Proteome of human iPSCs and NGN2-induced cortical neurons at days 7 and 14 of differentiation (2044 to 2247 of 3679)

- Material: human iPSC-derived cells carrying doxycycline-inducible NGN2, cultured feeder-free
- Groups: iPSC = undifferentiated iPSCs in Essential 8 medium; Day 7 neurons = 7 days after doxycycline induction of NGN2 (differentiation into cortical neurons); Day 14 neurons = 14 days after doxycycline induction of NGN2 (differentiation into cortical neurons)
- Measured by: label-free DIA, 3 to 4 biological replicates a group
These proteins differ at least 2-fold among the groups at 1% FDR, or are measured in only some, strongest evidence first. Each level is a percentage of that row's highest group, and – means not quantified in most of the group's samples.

- FER | iPSC = 37, Day 7 neurons = 100, Day 14 neurons = 94
- ALAD | iPSC = 26, Day 7 neurons = 100, Day 14 neurons = 78
- CKS1B | iPSC = 100, Day 7 neurons = –, Day 14 neurons = 14
- GOLM1 | iPSC = 100, Day 7 neurons = 47, Day 14 neurons = 39
- TAF5 | iPSC = 100, Day 7 neurons = 39, Day 14 neurons = 45
- GOLGA3 | iPSC = 42, Day 7 neurons = 100, Day 14 neurons = 98
- DOP1A | iPSC = 35, Day 7 neurons = 97, Day 14 neurons = 100
- ADA | iPSC = 37, Day 7 neurons = 100, Day 14 neurons = 49
- LRPAP1 | iPSC = 100, Day 7 neurons = 57, Day 14 neurons = 39
- UBTD2 | iPSC = 34, Day 7 neurons = 84, Day 14 neurons = 100
- RASA3 | iPSC = 42, Day 7 neurons = 88, Day 14 neurons = 100
- PIGX | iPSC = 33, Day 7 neurons = 88, Day 14 neurons = 100
- SEC14L1 | iPSC = 100, Day 7 neurons = 42, Day 14 neurons = 38
- UBE2H | iPSC = 100, Day 7 neurons = 43, Day 14 neurons = 31
- ELMOD2 | iPSC = 40, Day 7 neurons = 100, Day 14 neurons = 98
- ADI1 | iPSC = 100, Day 7 neurons = 30, Day 14 neurons = 29
- FAM110B | iPSC = 32, Day 7 neurons = 64, Day 14 neurons = 100
- NDUFB5 | iPSC = 33, Day 7 neurons = 77, Day 14 neurons = 100
- KBTBD6 | iPSC = 34, Day 7 neurons = 64, Day 14 neurons = 100
- GNL3 | iPSC = 100, Day 7 neurons = 41, Day 14 neurons = 41
- DNAJC1 | iPSC = 100, Day 7 neurons = 30, Day 14 neurons = 37
- SLC9A7 | iPSC = 41, Day 7 neurons = 37, Day 14 neurons = 100
- SEPTIN6 | iPSC = 33, Day 7 neurons = 82, Day 14 neurons = 100
- NAA50 | iPSC = 100, Day 7 neurons = 47, Day 14 neurons = 40
- BRIX1 | iPSC = 100, Day 7 neurons = 39, Day 14 neurons = 43
- RASGRP2 | iPSC = 31, Day 7 neurons = 53, Day 14 neurons = 100
- SLC1A3 | iPSC = 100, Day 7 neurons = –, Day 14 neurons = 28
- SET | iPSC = 100, Day 7 neurons = 61, Day 14 neurons = 37
- DPF2 | iPSC = 100, Day 7 neurons = 54, Day 14 neurons = 37
- DDX31 | iPSC = 100, Day 7 neurons = 37, Day 14 neurons = 43
- MNAT1 | iPSC = 100, Day 7 neurons = 31, Day 14 neurons = 37
- DNM1L | iPSC = 44, Day 7 neurons = 100, Day 14 neurons = 96
- HEATR5A | iPSC = 100, Day 7 neurons = 32, Day 14 neurons = 42
- ATAD2B | iPSC = 41, Day 7 neurons = 100, Day 14 neurons = 86
- UROD | iPSC = 100, Day 7 neurons = 60, Day 14 neurons = 34
- ZFTRAF1 | iPSC = 33, Day 7 neurons = 100, Day 14 neurons = 94
- STK39 | iPSC = 37, Day 7 neurons = 82, Day 14 neurons = 100
- PPP1R10 | iPSC = 100, Day 7 neurons = 53, Day 14 neurons = 37
- TCEA1 | iPSC = 100, Day 7 neurons = 40, Day 14 neurons = 38
- TPR | iPSC = 100, Day 7 neurons = 51, Day 14 neurons = 38
- N4BP3 | iPSC = 100, Day 7 neurons = –, Day 14 neurons = 26
- YTHDC2 | iPSC = 100, Day 7 neurons = 40, Day 14 neurons = 43
- SRSF12 | iPSC = 28, Day 7 neurons = 76, Day 14 neurons = 100
- HSPA13 | iPSC = 40, Day 7 neurons = 86, Day 14 neurons = 100
- ABRACL | iPSC = 100, Day 7 neurons = 57, Day 14 neurons = 33
- SPTLC2 | iPSC = 100, Day 7 neurons = 39, Day 14 neurons = 48
- GRM7 | iPSC = –, Day 7 neurons = 26, Day 14 neurons = 100
- ZDHHC21 | iPSC = 31, Day 7 neurons = 100, Day 14 neurons = 86
- ZNRD2 | iPSC = 100, Day 7 neurons = 34, Day 14 neurons = 26
- GRHPR | iPSC = 44, Day 7 neurons = 100, Day 14 neurons = 97
- PON2 | iPSC = 38, Day 7 neurons = 78, Day 14 neurons = 100
- NDUFB7 | iPSC = 36, Day 7 neurons = 72, Day 14 neurons = 100
- PCNP | iPSC = 100, Day 7 neurons = 65, Day 14 neurons = 38
- CERS6 | iPSC = 36, Day 7 neurons = 100, Day 14 neurons = 91
- ARNT | iPSC = 100, Day 7 neurons = –, Day 14 neurons = 24
- CDIPT | iPSC = 38, Day 7 neurons = 98, Day 14 neurons = 100
- THEM6 | iPSC = 40, Day 7 neurons = 49, Day 14 neurons = 100
- SZRD1 | iPSC = 100, Day 7 neurons = 31, Day 14 neurons = 35
- GPC6 | iPSC = 100, Day 7 neurons = 40, Day 14 neurons = 90
- BCAT2 | iPSC = 40, Day 7 neurons = 100, Day 14 neurons = 93
- AHCYL2 | iPSC = 38, Day 7 neurons = 71, Day 14 neurons = 100
- STMN1 | iPSC = 34, Day 7 neurons = 100, Day 14 neurons = 82
- CWC15 | iPSC = 100, Day 7 neurons = 53, Day 14 neurons = 39
- PRKCD | iPSC = 100, Day 7 neurons = 33, Day 14 neurons = 39
- RBM28 | iPSC = 100, Day 7 neurons = 41, Day 14 neurons = 47
- NCAPD3 | iPSC = 100, Day 7 neurons = 30, Day 14 neurons = 41
- ANKRD17 | iPSC = 100, Day 7 neurons = 55, Day 14 neurons = 43
- MTMR3 | iPSC = 39, Day 7 neurons = 100, Day 14 neurons = 83
- RMND1 | iPSC = 40, Day 7 neurons = 84, Day 14 neurons = 100
- BRD8 | iPSC = 100, Day 7 neurons = 42, Day 14 neurons = 37
- TTC1 | iPSC = 100, Day 7 neurons = 49, Day 14 neurons = 40
- NGDN | iPSC = 100, Day 7 neurons = 48, Day 14 neurons = 42
- PDCL3 | iPSC = 100, Day 7 neurons = 63, Day 14 neurons = 39
- GGH | iPSC = 41, Day 7 neurons = 100, Day 14 neurons = 94
- NOC4L | iPSC = 100, Day 7 neurons = 43, Day 14 neurons = 41
- GEMIN7 | iPSC = 100, Day 7 neurons = 44, Day 14 neurons = 32
- POLR2H | iPSC = 100, Day 7 neurons = 44, Day 14 neurons = 37
- NDEL1 | iPSC = 32, Day 7 neurons = 100, Day 14 neurons = 87
- RNPEP | iPSC = 100, Day 7 neurons = 73, Day 14 neurons = 43
- ACOT7 | iPSC = 38, Day 7 neurons = 73, Day 14 neurons = 100
- CARS1 | iPSC = 37, Day 7 neurons = 100, Day 14 neurons = 89
- NAGLU | iPSC = 42, Day 7 neurons = 98, Day 14 neurons = 100
- SMN1 | iPSC = 100, Day 7 neurons = 52, Day 14 neurons = 35
- SDR39U1 | iPSC = 30, Day 7 neurons = 80, Day 14 neurons = 100
- PCGF6 | iPSC = 100, Day 7 neurons = 29, Day 14 neurons = 41
- CDH2 | iPSC = 37, Day 7 neurons = 80, Day 14 neurons = 100
- SYT5 | iPSC = –, Day 7 neurons = 36, Day 14 neurons = 100
- GPCPD1 | iPSC = 38, Day 7 neurons = 100, Day 14 neurons = 69
- MRC2 | iPSC = 100, Day 7 neurons = 39, Day 14 neurons = 86
- ADCY8 | iPSC = –, Day 7 neurons = 30, Day 14 neurons = 100
- DGLUCY | iPSC = 41, Day 7 neurons = 97, Day 14 neurons = 100
- RRAS2 | iPSC = 100, Day 7 neurons = 42, Day 14 neurons = 59
- DES | iPSC = 33, Day 7 neurons = 100, Day 14 neurons = 90
- MAP3K4 | iPSC = 100, Day 7 neurons = 40, Day 14 neurons = 40
- TEAD3 | iPSC = 100, Day 7 neurons = 24, Day 14 neurons = 71
- CD59 | iPSC = 36, Day 7 neurons = 55, Day 14 neurons = 100
- METTL2A | iPSC = 100, Day 7 neurons = 36, Day 14 neurons = 38
- YJU2 | iPSC = 100, Day 7 neurons = 36, Day 14 neurons = 41
- FDFT1 | iPSC = 100, Day 7 neurons = 41, Day 14 neurons = 44
- PLS3 | iPSC = 100, Day 7 neurons = 56, Day 14 neurons = 41
- TACC1 | iPSC = 100, Day 7 neurons = 37, Day 14 neurons = 37
- RIOK3 | iPSC = 38, Day 7 neurons = 100, Day 14 neurons = 89
- LTA4H | iPSC = 100, Day 7 neurons = 76, Day 14 neurons = 42
- IFT140 | iPSC = 39, Day 7 neurons = 75, Day 14 neurons = 100
- SUZ12 | iPSC = 100, Day 7 neurons = 37, Day 14 neurons = 38
- MTARC1 | iPSC = 100, Day 7 neurons = 25, Day 14 neurons = 31
- POLR2A | iPSC = 100, Day 7 neurons = 48, Day 14 neurons = 45
- PPP1R7 | iPSC = 35, Day 7 neurons = 100, Day 14 neurons = 93
- EIF4H | iPSC = 100, Day 7 neurons = 54, Day 14 neurons = 40
- RPL7L1 | iPSC = 100, Day 7 neurons = 36, Day 14 neurons = 41
- GTF2E1 | iPSC = 100, Day 7 neurons = 45, Day 14 neurons = 40
- NCAPH2 | iPSC = 100, Day 7 neurons = –, Day 14 neurons = 32
- VPS36 | iPSC = 39, Day 7 neurons = 100, Day 14 neurons = 86
- P3H1 | iPSC = 100, Day 7 neurons = 44, Day 14 neurons = 41
- SS18 | iPSC = 100, Day 7 neurons = 79, Day 14 neurons = 38
- TRIM24 | iPSC = 100, Day 7 neurons = 43, Day 14 neurons = 44
- BACC1 | iPSC = 100, Day 7 neurons = 65, Day 14 neurons = 43
- BRAF | iPSC = 43, Day 7 neurons = 100, Day 14 neurons = 98
- SLC67A1 | iPSC = 26, Day 7 neurons = 84, Day 14 neurons = 100
- DNAJC9 | iPSC = 100, Day 7 neurons = 33, Day 14 neurons = 45
- SNX19 | iPSC = 33, Day 7 neurons = 85, Day 14 neurons = 100
- BID | iPSC = 100, Day 7 neurons = 34, Day 14 neurons = 43
- RIPK2 | iPSC = 100, Day 7 neurons = –, Day 14 neurons = 25
- TDP2 | iPSC = 100, Day 7 neurons = 35, Day 14 neurons = 36
- TBPL1 | iPSC = 37, Day 7 neurons = 98, Day 14 neurons = 100
- DIP2A | iPSC = 34, Day 7 neurons = 92, Day 14 neurons = 100
- RELCH | iPSC = 42, Day 7 neurons = 100, Day 14 neurons = 91
- BRAT1 | iPSC = 100, Day 7 neurons = 39, Day 14 neurons = 46
- TAF15 | iPSC = 100, Day 7 neurons = 48, Day 14 neurons = 41
- UNC45A | iPSC = 100, Day 7 neurons = 51, Day 14 neurons = 43
- EXOC6B | iPSC = 41, Day 7 neurons = 92, Day 14 neurons = 100
- PARD6B | iPSC = 100, Day 7 neurons = 40, Day 14 neurons = 41
- ZDHHC20 | iPSC = 100, Day 7 neurons = –, Day 14 neurons = 23
- ZRANB3 | iPSC = 100, Day 7 neurons = –, Day 14 neurons = 25
- BIRC6 | iPSC = 100, Day 7 neurons = 44, Day 14 neurons = 42
- SRA1 | iPSC = 100, Day 7 neurons = 37, Day 14 neurons = 32
- PNMA1 | iPSC = 35, Day 7 neurons = 85, Day 14 neurons = 100
- INPPL1 | iPSC = 100, Day 7 neurons = 43, Day 14 neurons = 46
- TMEM161A | iPSC = 100, Day 7 neurons = 34, Day 14 neurons = 43
- USP1 | iPSC = 100, Day 7 neurons = –, Day 14 neurons = 24
- VPS41 | iPSC = 43, Day 7 neurons = 91, Day 14 neurons = 100
- CNOT3 | iPSC = 100, Day 7 neurons = 61, Day 14 neurons = 43
- RNFT2 | iPSC = 35, Day 7 neurons = 100, Day 14 neurons = 88
- PCDHGC4 | iPSC = 34, Day 7 neurons = 41, Day 14 neurons = 100
- CYB5R3 | iPSC = 44, Day 7 neurons = 85, Day 14 neurons = 100
- EP300 | iPSC = 100, Day 7 neurons = 51, Day 14 neurons = 37
- WDR3 | iPSC = 100, Day 7 neurons = 41, Day 14 neurons = 40
- URB1 | iPSC = 100, Day 7 neurons = 39, Day 14 neurons = 42
- EPHX2 | iPSC = 42, Day 7 neurons = 100, Day 14 neurons = 89
- RAB13 | iPSC = 100, Day 7 neurons = 31, Day 14 neurons = 44
- OBI1 | iPSC = 100, Day 7 neurons = 25, Day 14 neurons = 29
- ORC2 | iPSC = 100, Day 7 neurons = 34, Day 14 neurons = 36
- RPL30 | iPSC = 100, Day 7 neurons = 50, Day 14 neurons = 42
- ZC3H13 | iPSC = 100, Day 7 neurons = 49, Day 14 neurons = 41
- NPM1 | iPSC = 100, Day 7 neurons = 42, Day 14 neurons = 35
- GNA13 | iPSC = 44, Day 7 neurons = 91, Day 14 neurons = 100
- PRPF3 | iPSC = 100, Day 7 neurons = 53, Day 14 neurons = 43
- PARS2 | iPSC = 42, Day 7 neurons = 95, Day 14 neurons = 100
- SLC41A3 | iPSC = 34, Day 7 neurons = 75, Day 14 neurons = 100
- ATP6V1D | iPSC = 41, Day 7 neurons = 100, Day 14 neurons = 91
- TRAF4 | iPSC = 100, Day 7 neurons = 35, Day 14 neurons = 35
- UBN2 | iPSC = 100, Day 7 neurons = 42, Day 14 neurons = 41
- MT-CO2 | iPSC = 41, Day 7 neurons = 98, Day 14 neurons = 100
- WDR36 | iPSC = 100, Day 7 neurons = 39, Day 14 neurons = 43
- ATP5PB | iPSC = 42, Day 7 neurons = 84, Day 14 neurons = 100
- MAZ | iPSC = 100, Day 7 neurons = 40, Day 14 neurons = 36
- RHOF | iPSC = 100, Day 7 neurons = –, Day 14 neurons = 32
- KATNA1 | iPSC = 100, Day 7 neurons = 21, Day 14 neurons = 31
- FNIP2 | iPSC = 26, Day 7 neurons = 83, Day 14 neurons = 100
- ABCC4 | iPSC = 86, Day 7 neurons = 35, Day 14 neurons = 100
- SPC25 | iPSC = 100, Day 7 neurons = –, Day 14 neurons = 31
- NATD1 | iPSC = 31, Day 7 neurons = 100, Day 14 neurons = 90
- RPL39/RPL39P5 | iPSC = 100, Day 7 neurons = 22, Day 14 neurons = –
- PIAS2 | iPSC = 100, Day 7 neurons = 45, Day 14 neurons = 34
- PHF1 | iPSC = 32, Day 7 neurons = 100, Day 14 neurons = 95
- CCDC25 | iPSC = 100, Day 7 neurons = 45, Day 14 neurons = 40
- FAM136A | iPSC = 100, Day 7 neurons = 41, Day 14 neurons = 40
- LIFR | iPSC = 30, Day 7 neurons = –, Day 14 neurons = 100
- RPAP1 | iPSC = 100, Day 7 neurons = 52, Day 14 neurons = 42
- PUM3 | iPSC = 100, Day 7 neurons = 38, Day 14 neurons = 38
- HNRNPAB | iPSC = 100, Day 7 neurons = 45, Day 14 neurons = 32
- CWC22 | iPSC = 100, Day 7 neurons = 40, Day 14 neurons = 39
- MAT2B | iPSC = 100, Day 7 neurons = 43, Day 14 neurons = 48
- NDC1 | iPSC = 100, Day 7 neurons = 41, Day 14 neurons = 43
- UBE2K | iPSC = 100, Day 7 neurons = 62, Day 14 neurons = 43
- HARS2 | iPSC = 41, Day 7 neurons = 85, Day 14 neurons = 100
- SCO1 | iPSC = 100, Day 7 neurons = 54, Day 14 neurons = 43
- TMPO | iPSC = 100, Day 7 neurons = 42, Day 14 neurons = 43
- TOE1 | iPSC = 100, Day 7 neurons = 39, Day 14 neurons = 44
- CYTH2 | iPSC = 39, Day 7 neurons = 80, Day 14 neurons = 100
- RANGAP1 | iPSC = 100, Day 7 neurons = 45, Day 14 neurons = 40
- PDHX | iPSC = 44, Day 7 neurons = 91, Day 14 neurons = 100
- LARP7 | iPSC = 100, Day 7 neurons = 56, Day 14 neurons = 44
- NDUFB4 | iPSC = 41, Day 7 neurons = 89, Day 14 neurons = 100
- SPAST | iPSC = 38, Day 7 neurons = 100, Day 14 neurons = 91
- CCDC9 | iPSC = 100, Day 7 neurons = 44, Day 14 neurons = 41
- SETD2 | iPSC = 100, Day 7 neurons = 43, Day 14 neurons = 37
- DIS3L | iPSC = 100, Day 7 neurons = 36, Day 14 neurons = 38
- SLITRK5 | iPSC = 100, Day 7 neurons = 34, Day 14 neurons = 49
- AKAP9 | iPSC = 44, Day 7 neurons = 100, Day 14 neurons = 87
- GNAI2 | iPSC = 44, Day 7 neurons = 82, Day 14 neurons = 100
- TTL | iPSC = 37, Day 7 neurons = 86, Day 14 neurons = 100
- RTKN | iPSC = 100, Day 7 neurons = 34, Day 14 neurons = 33
- VAPA | iPSC = 43, Day 7 neurons = 100, Day 14 neurons = 94